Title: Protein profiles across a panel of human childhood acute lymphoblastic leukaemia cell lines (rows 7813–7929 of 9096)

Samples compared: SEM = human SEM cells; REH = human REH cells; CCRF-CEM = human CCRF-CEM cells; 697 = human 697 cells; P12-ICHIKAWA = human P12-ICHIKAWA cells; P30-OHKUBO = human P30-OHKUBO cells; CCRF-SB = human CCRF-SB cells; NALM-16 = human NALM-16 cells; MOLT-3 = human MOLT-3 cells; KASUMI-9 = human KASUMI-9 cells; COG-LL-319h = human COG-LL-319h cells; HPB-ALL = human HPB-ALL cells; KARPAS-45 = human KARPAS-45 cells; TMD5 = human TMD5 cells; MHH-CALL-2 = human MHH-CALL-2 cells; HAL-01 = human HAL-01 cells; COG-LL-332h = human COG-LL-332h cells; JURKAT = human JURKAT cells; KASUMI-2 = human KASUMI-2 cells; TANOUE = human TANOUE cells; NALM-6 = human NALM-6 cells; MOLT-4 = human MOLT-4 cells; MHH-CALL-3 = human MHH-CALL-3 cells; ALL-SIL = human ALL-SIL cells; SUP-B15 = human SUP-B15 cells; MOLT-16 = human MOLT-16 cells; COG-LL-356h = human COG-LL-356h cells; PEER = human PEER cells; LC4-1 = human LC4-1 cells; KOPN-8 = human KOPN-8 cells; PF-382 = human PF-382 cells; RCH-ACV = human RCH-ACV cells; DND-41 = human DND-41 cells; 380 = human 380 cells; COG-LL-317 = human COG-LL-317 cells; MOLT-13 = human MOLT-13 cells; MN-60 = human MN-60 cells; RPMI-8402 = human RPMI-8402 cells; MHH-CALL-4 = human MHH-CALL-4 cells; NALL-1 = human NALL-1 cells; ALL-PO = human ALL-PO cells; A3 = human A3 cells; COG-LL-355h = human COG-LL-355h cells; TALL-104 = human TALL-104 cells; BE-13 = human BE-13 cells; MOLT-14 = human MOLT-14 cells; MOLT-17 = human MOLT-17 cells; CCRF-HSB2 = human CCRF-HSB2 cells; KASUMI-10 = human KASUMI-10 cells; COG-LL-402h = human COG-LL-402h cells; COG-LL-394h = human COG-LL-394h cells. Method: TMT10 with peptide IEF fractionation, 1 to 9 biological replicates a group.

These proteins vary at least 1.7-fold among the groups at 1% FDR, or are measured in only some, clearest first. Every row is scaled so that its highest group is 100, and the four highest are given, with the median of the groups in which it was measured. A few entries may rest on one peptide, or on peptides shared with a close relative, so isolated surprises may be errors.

* CLOCK-interacting pacemaker (CIPC)	MN-60 (100), TANOUE (60), RPMI-8402 (58), MOLT-3 (52), median of 48 (45)
* Nucleoporin NUP42 (NUP42)	TANOUE (100), A3 (78), HPB-ALL (74), ALL-PO (73), median of 51 (59)
* Spastin (SPAST)	TALL-104 (100), MOLT-16 (93), COG-LL-402h (91), MOLT-17 (90), median of 51 (68)
* Cyclic AMP-dependent transcription factor ATF-4 (ATF4)	REH (100), COG-LL-319h (85), NALL-1 (78), KASUMI-9 (76), median of 51 (50)
* Protein zer-1 homolog (ZER1)	LC4-1 (100), MHH-CALL-3 (97), KASUMI-10 (96), TMD5 (95), median of 51 (77)
* Palmitoyltransferase ZDHHC18 (ZDHHC18)	TALL-104 (100), P12-ICHIKAWA (81), COG-LL-317 (79), MOLT-13 (78), median of 51 (67)
* Cytosolic Fe-S cluster assembly factor NUBP1 (NUBP1)	MHH-CALL-2 (100), COG-LL-394h (99), COG-LL-356h (97), MHH-CALL-4 (94), median of 51 (72)
* SMC5-SMC6 complex localization factor protein 1 (SLF1)	JURKAT (100), MOLT-16 (93), SUP-B15 (92), CCRF-CEM (90), median of 51 (67)
* Hypoxanthine-guanine phosphoribosyltransferase (HPRT1)	NALL-1 (100), ALL-SIL (91), LC4-1 (90), KASUMI-10 (88), median of 51 (72)
* Deformed epidermal autoregulatory factor 1 homolog (DEAF1)	COG-LL-394h (100), DND-41 (71), MOLT-4 (70), KARPAS-45 (69), median of 51 (59)
* Rab-interacting lysosomal protein (RILP)	KASUMI-10 (100), RPMI-8402 (89), COG-LL-394h (83), KASUMI-2 (83), median of 47 (41)
* Cyclin-dependent kinase 2 (CDK2)	HPB-ALL (100), ALL-SIL (89), DND-41 (89), KARPAS-45 (87), median of 51 (74)
* Microtubule-associated protein 4 (MAP4)	CCRF-HSB2 (100), COG-LL-355h (91), ALL-SIL (88), ALL-PO (86), median of 51 (64)
* Transmembrane protein 179B (TMEM179B)	COG-LL-394h (100), COG-LL-355h (83), TMD5 (76), SUP-B15 (74), median of 51 (51)
* Zinc finger protein 316 (ZNF316)	CCRF-HSB2 (100), P30-OHKUBO (94), COG-LL-394h (94), ALL-SIL (94), median of 51 (78)
* ATP synthase peripheral stalk subunit OSCP, mitochondrial (ATP5PO)	MN-60 (100), TALL-104 (93), KASUMI-10 (91), COG-LL-356h (87), median of 51 (75)
* Tumor protein p63-regulated gene 1-like protein (TPRG1L)	COG-LL-355h (100), COG-LL-317 (89), MN-60 (87), COG-LL-402h (80), median of 51 (60)
* Branched-chain alpha-ketoacid dehydrogenase kinase (BCKDK)	COG-LL-356h (100), COG-LL-355h (83), COG-LL-394h (83), NALM-6 (70), median of 51 (49)
* Myotonin-protein kinase (DMPK)	TALL-104 (100), MHH-CALL-2 (92), ALL-PO (87), 697 (86), median of 46 (61)
* Formin-binding protein 4 (FNBP4)	TANOUE (100), MN-60 (93), A3 (93), COG-LL-402h (81), median of 51 (68)
* MAP kinase-interacting serine/threonine-protein kinase 2 (MKNK2)	COG-LL-356h (100), CCRF-SB (78), P12-ICHIKAWA (72), CCRF-HSB2 (68), median of 51 (49)
* Glutamate-rich WD repeat-containing protein 1 (GRWD1)	TANOUE (100), ALL-PO (94), 697 (87), A3 (87), median of 51 (72)
* CCR4-NOT transcription complex subunit 6 (CNOT6)	BE-13 (100), COG-LL-332h (94), P30-OHKUBO (80), MOLT-13 (79), median of 51 (64)
* BCL2 interacting protein 2 (BNIP2)	TALL-104 (100), MN-60 (88), COG-LL-394h (84), MHH-CALL-2 (83), median of 51 (67)
* Alpha-tocopherol transfer protein-like (TTPAL)	MN-60 (100), A3 (99), CCRF-SB (91), JURKAT (88), median of 51 (55)
* Anoctamin-8 (ANO8)	TALL-104 (100), ALL-SIL (91), ALL-PO (91), COG-LL-394h (91), median of 51 (52)
* Receptor expression-enhancing protein 4 (REEP4)	ALL-PO (100), PEER (92), A3 (91), DND-41 (88), median of 51 (72)
* synaptosome associated protein 47 (SNAP47)	TANOUE (100), RPMI-8402 (91), MHH-CALL-3 (89), COG-LL-402h (85), median of 51 (68)
* DCN1-like protein 3 (DCUN1D3)	TALL-104 (100), KASUMI-10 (76), COG-LL-402h (75), COG-LL-394h (70), median of 51 (57)
* M-phase-specific PLK1-interacting protein (MPLKIP)	TALL-104 (100), PF-382 (96), JURKAT (96), RPMI-8402 (95), median of 51 (75)
* MTRF1L release factor glutamine methyltransferase (HEMK1)	MN-60 (100), DND-41 (89), MOLT-14 (77), MOLT-4 (72), median of 51 (54)
* paired like homeodomain 2 (PITX2)	JURKAT (100), A3 (95), ALL-SIL (87), MOLT-4 (85), median of 16 (19)
* zinc finger protein 598 (ZNF598)	MOLT-16 (100), PEER (94), 697 (87), SEM (83), median of 51 (72)
* High mobility group protein 20A (HMG20A)	CCRF-CEM (100), P12-ICHIKAWA (95), COG-LL-317 (91), COG-LL-332h (90), median of 51 (75)
* PRELI domain containing 3A (PRELID3A)	KASUMI-10 (100), RCH-ACV (82), HAL-01 (80), MHH-CALL-2 (79), median of 29 (56)
* General vesicular transport factor p115 (USO1)	RPMI-8402 (100), MN-60 (91), TALL-104 (87), ALL-PO (86), median of 51 (67)
* Matrix remodeling-associated protein 8 (MXRA8)	SEM (100), TALL-104 (57), HPB-ALL (47), COG-LL-317 (41), median of 24 (29)
* Short stature homeobox protein 2 (SHOX2)	LC4-1 (100), SUP-B15 (90), CCRF-SB (61), NALM-16 (43), median of 21 (27)
* selenoprotein K (SELENOK)	COG-LL-332h (100), A3 (93), COG-LL-402h (88), TALL-104 (83), median of 48 (56)
* Small ribosomal subunit protein bS6m (MRPS6)	697 (100), MN-60 (92), KASUMI-10 (88), TANOUE (88), median of 51 (76)
* Pre-rRNA-processing protein TSR2 homolog (TSR2)	NALM-16 (100), MOLT-16 (73), PF-382 (72), MOLT-3 (72), median of 51 (57)
* DNA damage-inducible transcript 3 protein (DDIT3)	TANOUE (100), REH (77), LC4-1 (75), SUP-B15 (70), median of 37 (38)
* tRNA pseudouridine synthase Pus10 (PUS10)	KASUMI-10 (100), BE-13 (100), NALM-6 (99), DND-41 (97), median of 51 (83)
* Major centromere autoantigen B (CENPB)	TALL-104 (100), MOLT-4 (91), MHH-CALL-4 (88), DND-41 (87), median of 51 (68)
* Derlin-2 (DERL2)	TALL-104 (100), CCRF-SB (93), COG-LL-355h (90), COG-LL-394h (82), median of 51 (62)
* Tripartite motif-containing protein 5 (TRIM5)	CCRF-SB (100), PF-382 (98), COG-LL-356h (98), COG-LL-355h (96), median of 51 (76)
* Sulfotransferase 1C4 (SULT1C4)	COG-LL-394h (100), ALL-PO (99), SUP-B15 (64), KARPAS-45 (62), median of 37 (32)
* HCLS1-associated protein X-1 (HAX1)	JURKAT (100), A3 (99), TANOUE (96), MN-60 (93), median of 51 (68)
* Ubiquilin-2 (UBQLN2)	BE-13 (100), RPMI-8402 (89), NALM-16 (88), LC4-1 (79), median of 51 (65)
* Sodium-dependent multivitamin transporter (SLC5A6)	CCRF-SB (100), JURKAT (99), TANOUE (92), COG-LL-356h (92), median of 51 (61)
* Ubiquitin-conjugating enzyme E2 G2 (UBE2G2)	TANOUE (100), SEM (89), ALL-PO (89), NALM-6 (83), median of 51 (66)
* MOB kinase activator 2 (MOB2)	COG-LL-394h (100), TALL-104 (98), KASUMI-10 (90), MHH-CALL-4 (88), median of 51 (71)
* 26S proteasome non-ATPase regulatory subunit 9 (PSMD9)	MN-60 (100), KARPAS-45 (99), TALL-104 (94), NALM-16 (92), median of 51 (78)
* Zinc finger protein 318 (ZNF318)	COG-LL-356h (100), KOPN-8 (98), HPB-ALL (86), REH (83), median of 51 (58)
* Dual specificity protein kinase CLK4 (CLK4)	MOLT-13 (100), TMD5 (86), DND-41 (86), COG-LL-317 (84), median of 51 (62)
* Complex I assembly factor ACAD9, mitochondrial (ACAD9)	COG-LL-394h (100), TMD5 (93), ALL-PO (90), COG-LL-355h (89), median of 51 (72)
* ATP synthase peripheral stalk subunit b, mitochondrial (ATP5PB)	MN-60 (100), COG-LL-355h (93), KASUMI-10 (92), MOLT-13 (92), median of 51 (77)
* Putative monooxygenase p33MONOX (KIAA1191)	COG-LL-355h (100), TALL-104 (94), COG-LL-356h (91), CCRF-HSB2 (88), median of 51 (68)
* Folliculin-interacting protein 2 (FNIP2)	HPB-ALL (100), MOLT-4 (92), 697 (91), RCH-ACV (88), median of 45 (48)
* Translation initiation factor eIF2 assembly protein (CDC123)	JURKAT (100), A3 (75), TANOUE (67), HPB-ALL (59), median of 51 (41)
* WD repeat-containing protein 25 (WDR25)	PEER (100), TANOUE (90), BE-13 (86), DND-41 (83), median of 51 (59)
* Protein FAM168A (FAM168A)	SUP-B15 (100), ALL-SIL (91), TALL-104 (90), MHH-CALL-4 (89), median of 51 (70)
* NADH dehydrogenase [ubiquinone] iron-sulfur protein 8, mitochondrial (NDUFS8)	COG-LL-402h (100), COG-LL-355h (99), CCRF-HSB2 (96), MN-60 (94), median of 51 (75)
* Zinc finger protein 14 homolog (ZFP14)	COG-LL-394h (100), MHH-CALL-4 (91), MOLT-3 (87), KASUMI-9 (85), median of 49 (63)
* Proteolipid protein 2 (PLP2)	TALL-104 (100), TMD5 (96), ALL-PO (88), LC4-1 (82), median of 51 (64)
* Probable helicase with zinc finger domain (HELZ)	MOLT-13 (100), ALL-PO (100), ALL-SIL (97), MOLT-3 (89), median of 51 (75)
* Core-binding factor subunit beta (CBFB)	COG-LL-319h (100), TALL-104 (99), SUP-B15 (73), TMD5 (73), median of 51 (60)
* Zinc finger protein 689 (ZNF689)	HPB-ALL (100), MOLT-13 (65), MOLT-4 (63), PF-382 (59), median of 51 (49)
* Kinesin-like protein KIF20B (KIF20B)	SEM (100), HPB-ALL (96), 697 (91), CCRF-CEM (89), median of 51 (70)
* eukaryotic translation initiation factor 2B subunit alpha (EIF2B1)	KASUMI-2 (100), COG-LL-332h (70), COG-LL-319h (64), COG-LL-355h (62), median of 31 (45)
* POC1 centriolar protein homolog B (POC1B)	CCRF-HSB2 (100), TALL-104 (68), REH (66), KOPN-8 (59), median of 51 (46)
* Spermatogenesis-associated protein 33 (SPATA33)	CCRF-HSB2 (100), KARPAS-45 (94), 380 (91), COG-LL-317 (83), median of 51 (55)
* snRNA-activating protein complex subunit 3 (SNAPC3)	PEER (100), ALL-SIL (93), A3 (91), NALM-6 (90), median of 51 (76)
* Zinc finger protein 77 (ZNF77)	ALL-PO (100), REH (89), NALL-1 (82), MHH-CALL-4 (80), median of 51 (60)
* forkhead box O6 (FOXO6)	NALM-6 (100), HPB-ALL (99), COG-LL-402h (81), RCH-ACV (72), median of 49 (45)
* Zinc finger protein 438 (ZNF438)	HPB-ALL (100), MOLT-17 (80), COG-LL-355h (72), BE-13 (69), median of 43 (49)
* novel protein similar to mitogen-activated protein kinase kinase 2 MAP2K2 (AC011005.1)	TALL-104 (100), COG-LL-332h (85), CCRF-HSB2 (74), DND-41 (69), median of 51 (45)
* Glucose-6-phosphate exchanger SLC37A1 (SLC37A1)	SUP-B15 (100), TALL-104 (89), RCH-ACV (87), COG-LL-394h (80), median of 45 (46)
* E3 ubiquitin-protein ligase MGRN1 (MGRN1)	SEM (100), KASUMI-10 (88), MOLT-16 (88), NALM-16 (88), median of 51 (71)
* DNA polymerase subunit gamma-2 (POLG2)	MOLT-13 (100), ALL-PO (96), MOLT-14 (96), TMD5 (91), median of 51 (61)
* N-alpha-acetyltransferase 80 (NAA80)	KASUMI-10 (100), TALL-104 (90), MOLT-16 (88), MN-60 (77), median of 51 (53)
* inosine monophosphate dehydrogenase 1 (IMPDH1)	697 (100), KASUMI-2 (98), PEER (89), KASUMI-10 (83), median of 43 (44)
* Succinate--CoA ligase [ADP/GDP-forming] subunit alpha, mitochondrial (SUCLG1)	TALL-104 (100), MN-60 (73), KASUMI-10 (73), COG-LL-356h (72), median of 51 (54)
* Alpha/beta hydrolase domain-containing protein 17C (ABHD17C)	NALM-16 (100), COG-LL-394h (97), HPB-ALL (85), MHH-CALL-3 (72), median of 51 (42)
* Regulating synaptic membrane exocytosis protein 2 (RIMS2)	380 (100), COG-LL-402h (95), ALL-PO (90), MN-60 (88), median of 42 (37)
* tRNA-splicing endonuclease subunit Sen15 (TSEN15)	MOLT-3 (100), MOLT-4 (92), RPMI-8402 (86), KASUMI-2 (85), median of 51 (66)
* Zinc finger protein 699 (ZNF699)	HPB-ALL (100), COG-LL-355h (67), CCRF-HSB2 (64), DND-41 (64), median of 37 (47)
* Secernin-3 (SCRN3)	COG-LL-402h (100), COG-LL-319h (97), DND-41 (89), PF-382 (88), median of 51 (71)
* Delta-1-pyrroline-5-carboxylate synthase (ALDH18A1)	697 (100), COG-LL-356h (97), MOLT-16 (95), TANOUE (92), median of 51 (70)
* SCAN domain-containing protein 1 (SCAND1)	JURKAT (100), MOLT-4 (98), HPB-ALL (95), MOLT-3 (91), median of 51 (63)
* General transcription and DNA repair factor IIH helicase subunit XPD (ERCC2)	COG-LL-394h (100), COG-LL-355h (100), KASUMI-10 (94), PEER (92), median of 51 (71)
* Trinucleotide repeat-containing gene 6A protein (TNRC6A)	MOLT-17 (100), P30-OHKUBO (95), 697 (95), HPB-ALL (94), median of 51 (71)
* MAP/microtubule affinity-regulating kinase 4 (MARK4)	COG-LL-402h (100), HPB-ALL (89), TMD5 (76), NALM-16 (75), median of 51 (60)
* Zinc finger protein 254 (ZNF254)	COG-LL-332h (100), KASUMI-9 (90), COG-LL-319h (81), RCH-ACV (72), median of 33 (54)
* Polymerase delta-interacting protein 3 (POLDIP3)	380 (100), PEER (94), REH (92), LC4-1 (91), median of 51 (75)
* UDP-N-acetylglucosamine transferase subunit ALG14 (ALG14)	ALL-PO (100), JURKAT (82), TANOUE (82), KARPAS-45 (74), median of 51 (63)
* Cytochrome b-c1 complex subunit 1, mitochondrial (UQCRC1)	697 (100), MN-60 (97), CCRF-SB (95), KASUMI-10 (94), median of 51 (74)
* RAP1B, member of RAS oncogene family (RAP1B)	TALL-104 (100), COG-LL-355h (83), MHH-CALL-4 (79), COG-LL-402h (77), median of 51 (53)
* UBX domain-containing protein 6 (UBXN6)	TALL-104 (100), COG-LL-394h (93), COG-LL-355h (93), ALL-PO (90), median of 51 (74)
* Kelch-like protein 23 (KLHL23)	JURKAT (100), MOLT-3 (82), MOLT-4 (72), COG-LL-317 (64), median of 47 (37)
* tet methylcytosine dioxygenase 3 (TET3)	COG-LL-317 (100), COG-LL-332h (92), REH (91), COG-LL-402h (86), median of 51 (70)
* Etoposide-induced protein 2.4 homolog (EI24)	TANOUE (100), SEM (83), MN-60 (80), REH (76), median of 51 (61)
* Protein phosphatase methylesterase 1 (PPME1)	NALL-1 (100), RPMI-8402 (97), COG-LL-394h (85), ALL-PO (77), median of 51 (61)
* Large ribosomal subunit protein eL28 (RPL28)	MN-60 (100), 697 (90), COG-LL-356h (86), CCRF-SB (83), median of 51 (65)
* Pleckstrin homology domain-containing family G member 2 (PLEKHG2)	CCRF-HSB2 (100), COG-LL-355h (92), PF-382 (88), COG-LL-332h (82), median of 51 (69)
* Ribosomal biogenesis protein LAS1L (LAS1L)	MN-60 (100), 697 (100), ALL-PO (89), KASUMI-10 (88), median of 51 (75)
* Inversin (INVS)	CCRF-CEM (100), RPMI-8402 (94), MOLT-13 (93), MHH-CALL-2 (93), median of 51 (75)
* Zinc finger protein 551 (ZNF551)	COG-LL-402h (100), MOLT-13 (95), MOLT-14 (92), COG-LL-394h (92), median of 51 (71)
* striatin 3 (STRN3)	NALM-16 (100), MOLT-4 (94), RCH-ACV (82), PF-382 (82), median of 46 (61)
* LIM domain kinase 2 (LIMK2)	COG-LL-332h (100), CCRF-CEM (80), PF-382 (74), SUP-B15 (74), median of 47 (48)
* YTH domain-containing family protein 1 (YTHDF1)	MOLT-4 (100), TANOUE (96), PEER (96), ALL-PO (93), median of 51 (78)
* CLIP-associating protein 1 (CLASP1)	KASUMI-2 (100), REH (99), PEER (95), RPMI-8402 (95), median of 51 (78)
* 60S ribosomal export protein NMD3 (NMD3)	PF-382 (100), COG-LL-356h (94), KOPN-8 (89), RCH-ACV (77), median of 15 (61)
* Box C/D snoRNA protein 1 (ZNHIT6)	JURKAT (100), SEM (87), MOLT-4 (83), REH (83), median of 51 (57)
* Large ribosomal subunit protein mL53 (MRPL53)	MN-60 (100), ALL-PO (91), MHH-CALL-4 (89), 697 (87), median of 51 (69)
* Forkhead box protein B1 (FOXB1)	COG-LL-332h (100), CCRF-HSB2 (72), TALL-104 (70), MOLT-17 (56), median of 39 (22)
* ribosomal protein L19 (RPL19)	MN-60 (100), 697 (95), CCRF-SB (91), COG-LL-356h (91), median of 51 (71)